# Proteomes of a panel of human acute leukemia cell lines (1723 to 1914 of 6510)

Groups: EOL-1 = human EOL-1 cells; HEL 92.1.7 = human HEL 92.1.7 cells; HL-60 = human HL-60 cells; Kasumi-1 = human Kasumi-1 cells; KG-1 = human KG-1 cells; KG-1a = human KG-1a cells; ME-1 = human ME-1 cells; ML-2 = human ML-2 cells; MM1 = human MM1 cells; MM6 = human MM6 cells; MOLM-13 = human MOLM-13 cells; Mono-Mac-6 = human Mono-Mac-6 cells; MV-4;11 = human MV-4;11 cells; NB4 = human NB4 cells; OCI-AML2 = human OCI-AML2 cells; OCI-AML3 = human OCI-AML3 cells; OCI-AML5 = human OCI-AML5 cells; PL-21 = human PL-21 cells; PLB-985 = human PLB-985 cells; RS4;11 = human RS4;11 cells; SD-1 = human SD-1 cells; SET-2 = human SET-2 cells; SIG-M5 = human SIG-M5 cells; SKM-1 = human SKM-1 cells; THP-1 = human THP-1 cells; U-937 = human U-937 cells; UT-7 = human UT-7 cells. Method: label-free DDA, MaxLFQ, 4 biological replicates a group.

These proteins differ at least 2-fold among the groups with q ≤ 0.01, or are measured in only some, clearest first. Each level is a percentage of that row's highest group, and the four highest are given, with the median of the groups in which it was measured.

| Gene | Name | Levels |
| --- | --- | --- |
| GAK | Cyclin-G-associated kinase | SKM-1 (100), OCI-AML5 (76), EOL-1 (76), PL-21 (75), median of 27 (57) |
| GINS4 | DNA replication complex GINS protein SLD5 | KG-1 (100), RS4;11 (95), KG-1a (73), U-937 (71), median of 27 (52) |
| TTLL12 | Tubulin--tyrosine ligase-like protein 12 | ME-1 (100), Kasumi-1 (81), SKM-1 (67), NB4 (66), median of 27 (53) |
| MTM1 | Myotubularin | OCI-AML2 (100), ME-1 (89), NB4 (89), OCI-AML5 (82), median of 27 (56) |
| NCLN | BOS complex subunit NCLN | HL-60 (100), ME-1 (45), PLB-985 (43), Kasumi-1 (43), median of 27 (31) |
| DNAJB6 | DnaJ homolog subfamily B member 6 | RS4;11 (100), MM6 (74), Mono-Mac-6 (71), PLB-985 (65), median of 27 (43) |
| SOAT1 | Sterol O-acyltransferase 1 | MM6 (100), Mono-Mac-6 (87), KG-1 (82), OCI-AML2 (55), median of 25 (31) |
| MPG | DNA-3-methyladenine glycosylase | OCI-AML5 (100), MV-4;11 (99), ML-2 (80), MM1 (80), median of 27 (56) |
| NNT | NAD(P) transhydrogenase, mitochondrial | HL-60 (100), ML-2 (99), OCI-AML3 (92), ME-1 (91), median of 27 (48) |
| CPT2 | Carnitine O-palmitoyltransferase 2, mitochondrial | SET-2 (100), OCI-AML3 (71), MM1 (63), THP-1 (60), median of 27 (38) |
| MORC2 | ATPase MORC2 | UT-7 (100), SET-2 (90), HEL 92.1.7 (80), THP-1 (76), median of 27 (38) |
| SLC3A2 | Amino acid transporter heavy chain SLC3A2 | NB4 (100), MV-4;11 (88), RS4;11 (82), SKM-1 (81), median of 27 (52) |
| CIRBP | Cold-inducible RNA-binding protein | KG-1a (100), ME-1 (66), SD-1 (59), RS4;11 (54), median of 27 (31) |
| PREB | Guanine nucleotide-exchange factor SEC12 | MV-4;11 (100), HL-60 (83), MOLM-13 (67), OCI-AML2 (63), median of 27 (44) |
| MTCH2 | Mitochondrial carrier homolog 2 | HL-60 (100), Kasumi-1 (78), MM6 (62), KG-1 (59), median of 27 (41) |
| COA6 | Cytochrome c oxidase assembly factor 6 homolog | OCI-AML2 (100), SIG-M5 (67), OCI-AML3 (55), OCI-AML5 (55), median of 26 (31) |
| NAPA | Alpha-soluble NSF attachment protein | NB4 (100), U-937 (63), PL-21 (63), Mono-Mac-6 (61), median of 27 (35) |
| ARMT1 | Damage-control phosphatase ARMT1 | EOL-1 (100), MM6 (88), OCI-AML3 (83), Mono-Mac-6 (62), median of 27 (39) |
| PIP4K2A | Phosphatidylinositol 5-phosphate 4-kinase type-2 alpha | SET-2 (100), SD-1 (87), KG-1a (84), HEL 92.1.7 (81), median of 27 (49) |
| GLS | Glutaminase kidney isoform, mitochondrial | SD-1 (100), SET-2 (80), HL-60 (79), U-937 (69), median of 27 (43) |
| FAM162A | Protein FAM162A | HEL 92.1.7 (100), KG-1a (99), Kasumi-1 (86), KG-1 (79), median of 27 (48) |
| TM9SF2 | Transmembrane 9 superfamily member 2 | Mono-Mac-6 (100), HL-60 (97), MM6 (83), PL-21 (81), median of 27 (44) |
| TMPPE | Transmembrane protein with metallophosphoesterase domain | THP-1 (100), HL-60 (70), MM1 (56), Mono-Mac-6 (47), median of 27 (31) |
| ACADM | Medium-chain specific acyl-CoA dehydrogenase, mitochondrial | MM1 (100), HEL 92.1.7 (99), OCI-AML3 (95), PL-21 (74), median of 27 (40) |
| RCC1 | Regulator of chromosome condensation | HEL 92.1.7 (100), PLB-985 (80), UT-7 (70), Kasumi-1 (69), median of 27 (54) |
| RPS19BP1 | Active regulator of SIRT1 | SIG-M5 (100), SD-1 (90), HEL 92.1.7 (88), EOL-1 (83), median of 27 (52) |
| PMM2 | Phosphomannomutase 2 | SD-1 (100), SKM-1 (79), U-937 (72), PLB-985 (71), median of 27 (50) |
| SNAP29 | Synaptosomal-associated protein 29 | SET-2 (100), SKM-1 (71), HEL 92.1.7 (70), SD-1 (66), median of 27 (43) |
| ALG13 | UDP-N-acetylglucosamine transferase subunit ALG13 | SD-1 (100), MM1 (53), ML-2 (43), NB4 (41), median of 27 (30) |
| CPNE8 | Copine-8 | OCI-AML3 (100), Mono-Mac-6 (79), THP-1 (67), MM6 (51), median of 16 (15) |
| ARHGAP17 | Rho GTPase-activating protein 17 | OCI-AML5 (100), SD-1 (92), OCI-AML3 (82), EOL-1 (74), median of 27 (51) |
| NFKB1 | Nuclear factor NF-kappa-B p105 subunit | SD-1 (100), ME-1 (99), SET-2 (81), KG-1a (80), median of 27 (51) |
| AVEN | Cell death regulator Aven | NB4 (100), Mono-Mac-6 (79), U-937 (72), OCI-AML3 (69), median of 26 (52) |
| MTHFS | 5-formyltetrahydrofolate cyclo-ligase | U-937 (100), ML-2 (97), NB4 (94), KG-1 (73), median of 25 (39) |
| FXR2 | RNA-binding protein FXR2 | SET-2 (100), THP-1 (89), ML-2 (89), RS4;11 (88), median of 26 (70) |
| TOMM40 | Mitochondrial import receptor subunit TOM40 homolog | HL-60 (100), KG-1a (55), Kasumi-1 (51), PLB-985 (50), median of 27 (35) |
| RAP1B/RAP1BL | Ras-related protein Rap-1b | HEL 92.1.7 (100), ME-1 (86), SET-2 (54), UT-7 (50), median of 27 (36) |
| EIF2AK4 | eIF-2-alpha kinase GCN2 | ME-1 (100), KG-1 (77), KG-1a (76), HEL 92.1.7 (69), median of 27 (52) |
| HMOX2 | Heme oxygenase 2 | HL-60 (100), ME-1 (90), OCI-AML3 (64), PLB-985 (56), median of 27 (40) |
| DNAJC10 | DnaJ homolog subfamily C member 10 | U-937 (100), HL-60 (97), SKM-1 (56), Kasumi-1 (55), median of 27 (37) |
| PYGB | Glycogen phosphorylase, brain form | ME-1 (100), Kasumi-1 (95), MOLM-13 (86), UT-7 (63), median of 27 (44) |
| RAD50 | DNA repair protein RAD50 | ML-2 (100), SKM-1 (88), MV-4;11 (82), ME-1 (79), median of 27 (57) |
| LAMC1 | Laminin subunit gamma-1 | MM6 (100), Mono-Mac-6 (55), THP-1 (45), SKM-1 (42), median of 18 (29) |
| OGFOD3 | 2-oxoglutarate and iron-dependent oxygenase domain-containing protein 3 | HL-60 (100), Kasumi-1 (75), THP-1 (64), Mono-Mac-6 (56), median of 20 (25) |
| SLC25A22 | Mitochondrial glutamate carrier 1 | ME-1 (100), Kasumi-1 (79), KG-1 (74), KG-1a (73), median of 27 (31) |
| ARL1 | ADP-ribosylation factor-like protein 1 | HL-60 (100), ML-2 (93), UT-7 (76), NB4 (67), median of 27 (46) |
| MCRIP1 | Mapk-regulated corepressor-interacting protein 1 | UT-7 (100), KG-1a (78), SKM-1 (76), SD-1 (75), median of 27 (38) |
| PPP3CA | Protein phosphatase 3 catalytic subunit alpha | SET-2 (100), ME-1 (58), NB4 (55), OCI-AML3 (55), median of 27 (41) |
| LIN28B | Protein lin-28 homolog B | HEL 92.1.7 (100), Kasumi-1 (38), SIG-M5 (32), THP-1 (28), median of 10 (22) |
| PHIP | PH-interacting protein | THP-1 (100), MOLM-13 (70), HEL 92.1.7 (67), KG-1a (62), median of 27 (47) |
| TOR1AIP1 | Torsin-1A-interacting protein 1 | OCI-AML2 (100), OCI-AML5 (79), MM6 (76), OCI-AML3 (73), median of 27 (46) |
| ADK | Adenosine kinase | MOLM-13 (100), ME-1 (92), MM1 (91), MV-4;11 (81), median of 27 (54) |
| TMEM65 | Transmembrane protein 65 | ME-1 (100), MM6 (89), RS4;11 (78), MOLM-13 (66), median of 17 (41) |
| SYNGR2 | Synaptogyrin-2 | UT-7 (100), SD-1 (91), HL-60 (89), ME-1 (86), median of 27 (42) |
| CCS | Copper chaperone for superoxide dismutase | ME-1 (100), HEL 92.1.7 (87), KG-1a (75), SET-2 (63), median of 27 (42) |
| CENPB | Major centromere autoantigen B | MOLM-13 (100), OCI-AML2 (99), PL-21 (90), MV-4;11 (68), median of 27 (45) |
| UFL1 | E3 UFM1-protein ligase 1 | MOLM-13 (100), RS4;11 (64), MM1 (54), UT-7 (53), median of 27 (42) |
| STXBP2 | Syntaxin-binding protein 2 | Mono-Mac-6 (100), MM6 (80), MM1 (79), SET-2 (74), median of 27 (49) |
| HSD17B4 | Peroxisomal multifunctional enzyme type 2 | MM1 (100), ME-1 (90), SIG-M5 (80), MOLM-13 (75), median of 27 (51) |
| CHCHD3 | MICOS complex subunit MIC19 | HL-60 (100), NB4 (63), SKM-1 (62), OCI-AML2 (57), median of 27 (49) |
| DNAJC5 | DnaJ homolog subfamily C member 5 | OCI-AML2 (100), PL-21 (88), THP-1 (87), Mono-Mac-6 (82), median of 27 (50) |
| RRN3 | RNA polymerase I-specific transcription initiation factor RRN3 | ME-1 (100), RS4;11 (95), UT-7 (73), U-937 (71), median of 27 (35) |
| MAPRE1 | Microtubule-associated protein RP/EB family member 1 | U-937 (100), HEL 92.1.7 (71), THP-1 (55), SET-2 (49), median of 27 (36) |
| NUDT15 | Nucleotide triphosphate diphosphatase NUDT15 | U-937 (100), ML-2 (83), HL-60 (75), RS4;11 (69), median of 26 (37) |
| ARAP1 | Arf-GAP with Rho-GAP domain, ANK repeat and PH domain-containing protein 1 | SKM-1 (100), MOLM-13 (93), Mono-Mac-6 (91), MM6 (88), median of 27 (63) |
| VPS26B | Vacuolar protein sorting-associated protein 26B | KG-1a (100), ME-1 (94), MV-4;11 (67), EOL-1 (61), median of 27 (44) |
| KNTC1 | Kinetochore-associated protein 1 | ML-2 (100), RS4;11 (93), HL-60 (79), KG-1 (79), median of 27 (49) |
| RIC8A | Chaperone Ric-8A | SD-1 (100), HL-60 (81), KG-1a (77), PLB-985 (76), median of 27 (54) |
| RICTOR | Rapamycin-insensitive companion of mTOR | OCI-AML3 (100), SET-2 (42), RS4;11 (27), NB4 (27), median of 25 (15) |
| UBE3C | Ubiquitin-protein ligase E3C | OCI-AML3 (100), HL-60 (63), NB4 (61), MV-4;11 (55), median of 27 (44) |
| CHEK2 | Serine/threonine-protein kinase Chk2 | ME-1 (100), RS4;11 (98), SET-2 (92), UT-7 (85), median of 27 (52) |
| INPP5D | Phosphatidylinositol 3,4,5-trisphosphate 5-phosphatase 1 | NB4 (100), THP-1 (94), OCI-AML3 (92), ML-2 (77), median of 27 (52) |
| SPAG7 | Sperm-associated antigen 7 | SIG-M5 (100), RS4;11 (82), SET-2 (80), SD-1 (65), median of 27 (40) |
| ATP13A1 | Endoplasmic reticulum transmembrane helix translocase | EOL-1 (100), OCI-AML5 (92), MOLM-13 (89), MM1 (89), median of 27 (54) |
| ALDH9A1 | 4-trimethylaminobutyraldehyde dehydrogenase | MM1 (100), Mono-Mac-6 (82), KG-1 (80), PL-21 (75), median of 27 (48) |
| MRPS30 | Large ribosomal subunit protein mL65 | HL-60 (100), PLB-985 (55), NB4 (46), MV-4;11 (42), median of 27 (34) |
| PRPSAP2 | Phosphoribosyl pyrophosphate synthase-associated protein 2 | SD-1 (100), SET-2 (95), RS4;11 (74), SIG-M5 (65), median of 27 (40) |
| MCCC1 | Methylcrotonoyl-CoA carboxylase subunit alpha, mitochondrial | ME-1 (100), HL-60 (94), Kasumi-1 (75), SIG-M5 (66), median of 27 (48) |
| STAM | Signal transducing adapter molecule 1 | HEL 92.1.7 (100), HL-60 (71), ME-1 (65), UT-7 (63), median of 27 (34) |
| GRK6 | G protein-coupled receptor kinase 6 | PLB-985 (100), HL-60 (100), UT-7 (90), RS4;11 (83), median of 27 (47) |
| CRELD2 | Protein disulfide isomerase CRELD2 | HL-60 (100), OCI-AML3 (96), THP-1 (84), U-937 (68), median of 26 (48) |
| RAB4B | Ras-related protein Rab-4B | MM1 (100), ML-2 (99), MV-4;11 (96), MOLM-13 (68), median of 25 (38) |
| EXOC7 | Exocyst complex component 7 | Kasumi-1 (100), KG-1a (98), KG-1 (95), SET-2 (92), median of 27 (68) |
| PUM3 | Pumilio homolog 3 | HEL 92.1.7 (100), UT-7 (79), PLB-985 (58), NB4 (53), median of 27 (35) |
| UBE2H | Ubiquitin-conjugating enzyme E2 H | SD-1 (100), OCI-AML2 (68), OCI-AML3 (67), THP-1 (50), median of 26 (38) |
| HAT1 | Histone acetyltransferase type B catalytic subunit | U-937 (100), THP-1 (68), SIG-M5 (57), OCI-AML2 (47), median of 27 (35) |
| CHP1 | Calcineurin B homologous protein 1 | SKM-1 (100), KG-1 (66), HL-60 (53), KG-1a (47), median of 27 (35) |
| TOP2B | DNA topoisomerase 2-beta | RS4;11 (100), THP-1 (72), Mono-Mac-6 (62), MM6 (60), median of 27 (47) |
| ARHGAP1 | Rho GTPase-activating protein 1 | OCI-AML3 (100), MM1 (76), EOL-1 (55), OCI-AML2 (53), median of 27 (30) |
| COX6C | Cytochrome c oxidase subunit 6C | SD-1 (100), MOLM-13 (82), SET-2 (68), HL-60 (63), median of 27 (40) |
| ITPA | Inosine triphosphate pyrophosphatase | PL-21 (100), U-937 (92), MOLM-13 (83), MM1 (75), median of 27 (62) |
| LRMDA | Leucine-rich melanocyte differentiation-associated protein | MM1 (100), ML-2 (81), Mono-Mac-6 (48), MM6 (29), median of 17 (20) |
| ARHGEF2 | Rho guanine nucleotide exchange factor 2 | PL-21 (100), UT-7 (97), THP-1 (90), PLB-985 (76), median of 27 (51) |
| LIG1 | DNA ligase 1 | NB4 (100), THP-1 (67), KG-1a (65), KG-1 (60), median of 27 (41) |
| ATRX | Transcriptional regulator ATRX | SET-2 (100), Kasumi-1 (98), SIG-M5 (91), NB4 (90), median of 27 (60) |
| UTP23 | rRNA-processing protein UTP23 homolog | KG-1 (100), MOLM-13 (79), KG-1a (75), SIG-M5 (65), median of 27 (51) |
| CARD19 | Caspase recruitment domain-containing protein 19 | MM1 (100), KG-1 (78), MV-4;11 (71), MOLM-13 (65), median of 25 (40) |
| URI1 | Unconventional prefoldin RPB5 interactor 1 | KG-1a (100), UT-7 (98), ME-1 (88), MV-4;11 (85), median of 27 (49) |
| EIPR1 | EARP and GARP complex-interacting protein 1 | ME-1 (100), MV-4;11 (96), MM1 (81), HEL 92.1.7 (79), median of 27 (63) |
| CIAO2A | Cytosolic iron-sulfur assembly component 2A | ME-1 (100), HL-60 (78), SKM-1 (65), PLB-985 (62), median of 27 (38) |
| ACAP2 | Arf-GAP with coiled-coil, ANK repeat and PH domain-containing protein 2 | OCI-AML2 (100), ML-2 (88), KG-1 (65), THP-1 (63), median of 27 (47) |
| NDUFA9 | NADH dehydrogenase [ubiquinone] 1 alpha subcomplex subunit 9, mitochondrial | HL-60 (100), MOLM-13 (79), MV-4;11 (67), EOL-1 (66), median of 27 (49) |
| CNST | Consortin | ME-1 (100), MM6 (49), OCI-AML3 (48), OCI-AML2 (48), median of 24 (21) |
| REEP5 | Receptor expression-enhancing protein 5 | SIG-M5 (100), PL-21 (81), ML-2 (79), MM6 (79), median of 27 (53) |
| DCK | Deoxycytidine kinase | ME-1 (100), EOL-1 (95), SET-2 (80), PL-21 (73), median of 27 (50) |
| PADI2 | Protein-arginine deiminase type-2 | SKM-1 (100), MM1 (5), OCI-AML2 (2), Mono-Mac-6 (1) |
| MRPL44 | Large ribosomal subunit protein mL44 | HL-60 (100), SD-1 (65), ME-1 (54), SKM-1 (50), median of 27 (39) |
| RPIA | Ribose-5-phosphate isomerase | Kasumi-1 (100), ME-1 (99), PLB-985 (84), KG-1 (81), median of 27 (58) |
| TMED2 | Transmembrane emp24 domain-containing protein 2 | HL-60 (100), ME-1 (65), MV-4;11 (62), MM1 (60), median of 27 (42) |
| TMCO1 | Calcium load-activated calcium channel | HL-60 (100), PL-21 (86), U-937 (74), PLB-985 (71), median of 27 (44) |
| SLC39A7 | Zinc transporter SLC39A7 | HL-60 (100), MOLM-13 (49), SET-2 (47), EOL-1 (47), median of 26 (36) |
| SLC39A10 | Zinc transporter ZIP10 | HL-60 (100), MM1 (80), U-937 (77), Mono-Mac-6 (76), median of 27 (55) |
| FDFT1 | Squalene synthase | MOLM-13 (100), HL-60 (87), PL-21 (80), ME-1 (79), median of 27 (37) |
| THUMPD3 | tRNA (guanine(6)-N(2))-methyltransferase THUMP3 | Mono-Mac-6 (100), MM6 (91), THP-1 (85), MV-4;11 (83), median of 27 (61) |
| ADPRS | ADP-ribosylhydrolase ARH3 | SET-2 (100), HEL 92.1.7 (55), U-937 (52), MM1 (51), median of 27 (38) |
| RAB27B | Ras-related protein Rab-27B | KG-1a (100), KG-1 (98), HEL 92.1.7 (76), SET-2 (24), median of 7 (24) |
| GNPAT | Dihydroxyacetone phosphate acyltransferase | HL-60 (100), UT-7 (71), OCI-AML2 (69), OCI-AML3 (64), median of 27 (48) |
| CDC45 | Cell division control protein 45 homolog | HL-60 (100), THP-1 (77), PLB-985 (75), ML-2 (66), median of 27 (37) |
| GBA1 | Lysosomal acid glucosylceramidase | THP-1 (100), PL-21 (90), SIG-M5 (83), OCI-AML5 (81), median of 27 (56) |
| ANKFY1 | Rabankyrin-5 | OCI-AML3 (100), OCI-AML5 (81), THP-1 (71), MV-4;11 (68), median of 27 (39) |
| TATDN1 | Deoxyribonuclease TATDN1 | ME-1 (100), SKM-1 (90), Kasumi-1 (64), MOLM-13 (58), median of 27 (40) |
| TTF2 | Transcription termination factor 2 | SKM-1 (100), ML-2 (98), SD-1 (96), RS4;11 (96), median of 27 (53) |
| MPI | Mannose-6-phosphate isomerase | ME-1 (100), HEL 92.1.7 (89), MM1 (78), ML-2 (76), median of 27 (48) |
| ORMDL1 | ORM1-like protein 1 | ML-2 (100), KG-1a (100), U-937 (94), Mono-Mac-6 (76), median of 27 (45) |
| CISD1 | CDGSH iron-sulfur domain-containing protein 1 | HL-60 (100), MM1 (70), HEL 92.1.7 (61), RS4;11 (59), median of 26 (48) |
| ESAM | Endothelial cell-selective adhesion molecule | HEL 92.1.7 (100), KG-1a (38), SET-2 (9), Kasumi-1 (8), median of 7 (8) |
| GRB2 | Growth factor receptor-bound protein 2 | OCI-AML3 (100), Mono-Mac-6 (73), MM6 (70), MV-4;11 (57), median of 27 (38) |
| GABARAPL2 | Gamma-aminobutyric acid receptor-associated protein-like 2 | HEL 92.1.7 (100), SIG-M5 (96), SET-2 (89), PL-21 (88), median of 27 (57) |
| RSF1 | Remodeling and spacing factor 1 | KG-1a (100), SET-2 (96), ME-1 (64), HEL 92.1.7 (58), median of 27 (38) |
| FAM234A | Protein FAM234A | KG-1a (100), HL-60 (90), SET-2 (83), MM1 (70), median of 27 (41) |
| DHODH | Dihydroorotate dehydrogenase (quinone), mitochondrial | SKM-1 (100), PLB-985 (77), ML-2 (77), OCI-AML3 (66), median of 27 (50) |
| LYPLA1 | Acyl-protein thioesterase 1 | KG-1 (100), MOLM-13 (82), ME-1 (73), RS4;11 (65), median of 27 (41) |
| KIN | DNA/RNA-binding protein KIN17 | THP-1 (100), RS4;11 (95), Kasumi-1 (92), HEL 92.1.7 (91), median of 27 (56) |
| SH3BP1 | SH3 domain-binding protein 1 | SKM-1 (100), PL-21 (80), PLB-985 (62), MOLM-13 (58), median of 27 (46) |
| METTL26 | Methyltransferase-like 26 | MV-4;11 (100), OCI-AML2 (91), KG-1a (87), MM1 (83), median of 27 (47) |
| CCDC6 | Coiled-coil domain-containing protein 6 | SET-2 (100), MM1 (67), KG-1 (65), KG-1a (62), median of 27 (41) |
| PBDC1 | Protein PBDC1 | U-937 (100), SET-2 (92), MM6 (88), Kasumi-1 (86), median of 26 (63) |
| ISCU | Iron-sulfur cluster assembly enzyme ISCU | HL-60 (100), SD-1 (96), NB4 (88), PLB-985 (76), median of 27 (46) |
| ZNF22 | Zinc finger protein 22 | Kasumi-1 (100), ML-2 (76), ME-1 (73), OCI-AML5 (69), median of 27 (45) |
| FAM98A | Protein FAM98A | U-937 (100), HEL 92.1.7 (74), PL-21 (70), SD-1 (69), median of 27 (44) |
| TBK1 | Serine/threonine-protein kinase TBK1 | THP-1 (100), UT-7 (96), ML-2 (92), SET-2 (88), median of 27 (60) |
| WBP2 | WW domain-binding protein 2 | MM6 (100), MV-4;11 (96), PL-21 (91), Mono-Mac-6 (85), median of 27 (51) |
| TFR2 | Transferrin receptor protein 2 | UT-7 (100), HEL 92.1.7 (20), SET-2 (13), MV-4;11 (4), median of 7 (4) |
| TACC3 | Transforming acidic coiled-coil-containing protein 3 | SKM-1 (100), U-937 (82), PL-21 (77), THP-1 (59), median of 27 (43) |
| NUDCD1 | NudC domain-containing protein 1 | KG-1 (100), MOLM-13 (91), ME-1 (65), KG-1a (65), median of 27 (38) |
| SMAP1 | Stromal membrane-associated protein 1 | SKM-1 (100), MM6 (92), UT-7 (91), KG-1 (87), median of 27 (56) |
| ARFIP1 | Arfaptin-1 | ML-2 (100), Mono-Mac-6 (95), OCI-AML3 (92), SET-2 (87), median of 27 (67) |
| ARHGDIB | Rho GDP-dissociation inhibitor 2 | PL-21 (100), OCI-AML2 (69), PLB-985 (66), SIG-M5 (66), median of 27 (41) |
| SEL1L | Protein sel-1 homolog 1 | HL-60 (100), MM6 (53), MM1 (52), Mono-Mac-6 (52), median of 27 (32) |
| TFB1M | Dimethyladenosine transferase 1, mitochondrial | MM6 (100), KG-1 (90), KG-1a (73), Mono-Mac-6 (70), median of 27 (45) |
| RANBP9 | Ran-binding protein 9 | MOLM-13 (100), KG-1 (93), RS4;11 (71), KG-1a (67), median of 27 (47) |
| NCAPD3 | Condensin-2 complex subunit D3 | THP-1 (100), NB4 (70), ML-2 (66), OCI-AML2 (59), median of 27 (44) |
| ACOT13 | Acyl-coenzyme A thioesterase 13 | MOLM-13 (100), MM1 (99), MM6 (94), SKM-1 (91), median of 27 (64) |
| PPP1CC | Serine/threonine-protein phosphatase PP1-gamma catalytic subunit | UT-7 (100), SET-2 (91), OCI-AML3 (89), SIG-M5 (84), median of 27 (57) |
| SPG21 | Maspardin | U-937 (100), Mono-Mac-6 (88), HL-60 (84), ML-2 (77), median of 27 (51) |
| RPTOR | Regulatory-associated protein of mTOR | Kasumi-1 (100), MM6 (98), Mono-Mac-6 (87), THP-1 (79), median of 27 (52) |
| HMG20A | High mobility group protein 20A | HEL 92.1.7 (100), SET-2 (79), RS4;11 (57), SKM-1 (57), median of 27 (44) |
| TFB2M | Dimethyladenosine transferase 2, mitochondrial | SKM-1 (100), HL-60 (88), OCI-AML2 (79), OCI-AML3 (72), median of 27 (43) |
| NCKAP1 | Nck-associated protein 1 | SET-2 (100), HEL 92.1.7 (70), UT-7 (24), HL-60 (13), median of 8 (10) |
| TRNT1 | CCA tRNA nucleotidyltransferase 1, mitochondrial | ME-1 (100), SKM-1 (67), HL-60 (64), PLB-985 (63), median of 27 (51) |
| UBAC2 | Ubiquitin-associated domain-containing protein 2 | MM6 (100), HL-60 (89), MM1 (86), Mono-Mac-6 (84), median of 27 (37) |
| LMAN2 | Vesicular integral-membrane protein VIP36 | THP-1 (100), MM1 (82), HL-60 (75), PLB-985 (56), median of 27 (43) |
| DDX28 | Probable ATP-dependent RNA helicase DDX28 | HL-60 (100), SD-1 (69), PLB-985 (67), KG-1a (66), median of 27 (48) |
| MRPS25 | Small ribosomal subunit protein mS25 | ME-1 (100), HL-60 (95), SET-2 (63), PLB-985 (63), median of 27 (48) |
| RDX | Radixin | KG-1a (100), SET-2 (94), HEL 92.1.7 (92), ME-1 (83), median of 26 (41) |
| ARHGAP15 | Rho GTPase-activating protein 15 | KG-1 (100), UT-7 (94), KG-1a (93), U-937 (85), median of 27 (55) |
| GRK2 | Beta-adrenergic receptor kinase 1 | ME-1 (100), OCI-AML2 (63), NB4 (63), KG-1a (60), median of 27 (48) |
| IRF2BP1 | Interferon regulatory factor 2-binding protein 1 | NB4 (100), UT-7 (78), MV-4;11 (73), EOL-1 (72), median of 27 (48) |
| PURB | Transcriptional regulator protein Pur-beta | NB4 (100), MM1 (82), Mono-Mac-6 (81), Kasumi-1 (78), median of 27 (47) |
| F8A1 | 40-kDa huntingtin-associated protein | OCI-AML5 (100), SD-1 (88), SKM-1 (86), MM6 (86), median of 26 (55) |
| RHEB | GTP-binding protein Rheb | RS4;11 (100), Mono-Mac-6 (93), NB4 (93), PL-21 (91), median of 27 (54) |
| PPP1R11 | E3 ubiquitin-protein ligase PPP1R11 | UT-7 (100), OCI-AML2 (82), SET-2 (74), MM1 (48), median of 27 (36) |
| MT-CO2 | Cytochrome c oxidase subunit 2 | HL-60 (100), SD-1 (85), MOLM-13 (79), SIG-M5 (74), median of 27 (57) |
| ANKRD13A | Ankyrin repeat domain-containing protein 13A | ML-2 (100), ME-1 (85), EOL-1 (69), OCI-AML5 (68), median of 27 (40) |
| CCNA2 | Cyclin-A2 | SKM-1 (100), PL-21 (79), EOL-1 (78), THP-1 (74), median of 27 (46) |
| NUDT16L1 | Tudor-interacting repair regulator protein | OCI-AML3 (100), MM6 (79), THP-1 (63), Mono-Mac-6 (58), median of 27 (43) |
| JAGN1 | Protein jagunal homolog 1 | HL-60 (100), Mono-Mac-6 (46), NB4 (44), SET-2 (43), median of 27 (33) |
| NDRG3 | Protein NDRG3 | HEL 92.1.7 (100), ME-1 (81), PL-21 (70), OCI-AML5 (66), median of 27 (40) |
| CRBN | Protein cereblon | SET-2 (100), KG-1a (92), NB4 (60), UT-7 (52), median of 25 (28) |
| UBE2G1 | Ubiquitin-conjugating enzyme E2 G1 | SD-1 (100), OCI-AML5 (90), OCI-AML2 (74), EOL-1 (71), median of 27 (44) |
| UTP20 | Small subunit processome component 20 homolog | HL-60 (100), PLB-985 (87), ML-2 (82), KG-1 (81), median of 27 (57) |
| GNL3L | Guanine nucleotide-binding protein-like 3-like protein | PLB-985 (100), Kasumi-1 (69), U-937 (67), HL-60 (64), median of 27 (39) |
| FASTKD5 | FAST kinase domain-containing protein 5, mitochondrial | HL-60 (100), SIG-M5 (79), UT-7 (65), MOLM-13 (64), median of 27 (47) |
| RANGRF | Ran guanine nucleotide release factor | SD-1 (100), UT-7 (78), OCI-AML2 (65), RS4;11 (59), median of 21 (33) |
| CHORDC1 | Cysteine and histidine-rich domain-containing protein 1 | RS4;11 (100), KG-1 (65), UT-7 (58), KG-1a (55), median of 27 (42) |
| MCEMP1 | Mast cell-expressed membrane protein 1 | SIG-M5 (100), ML-2 (92), SKM-1 (50), OCI-AML3 (48), median of 17 (28) |
| NTMT1 | N-terminal Xaa-Pro-Lys N-methyltransferase 1 | HL-60 (100), OCI-AML2 (89), UT-7 (88), SIG-M5 (84), median of 27 (60) |
| MTHFD1L | Monofunctional C1-tetrahydrofolate synthase, mitochondrial | HL-60 (100), KG-1 (79), KG-1a (77), RS4;11 (71), median of 27 (50) |
| NTPCR | Cancer-related nucleoside-triphosphatase | OCI-AML2 (100), ML-2 (86), KG-1 (84), SIG-M5 (82), median of 27 (62) |
| B4DLN1 | Mitochondrial dicarboxylate carrier | HL-60 (100), PLB-985 (71), THP-1 (64), NB4 (62), median of 27 (47) |
| KIFC1 | Kinesin-like protein KIFC1 | THP-1 (100), ML-2 (73), RS4;11 (72), KG-1 (71), median of 27 (41) |
| NUDCD3 | NudC domain-containing protein 3 | U-937 (100), PL-21 (79), NB4 (76), ML-2 (74), median of 27 (47) |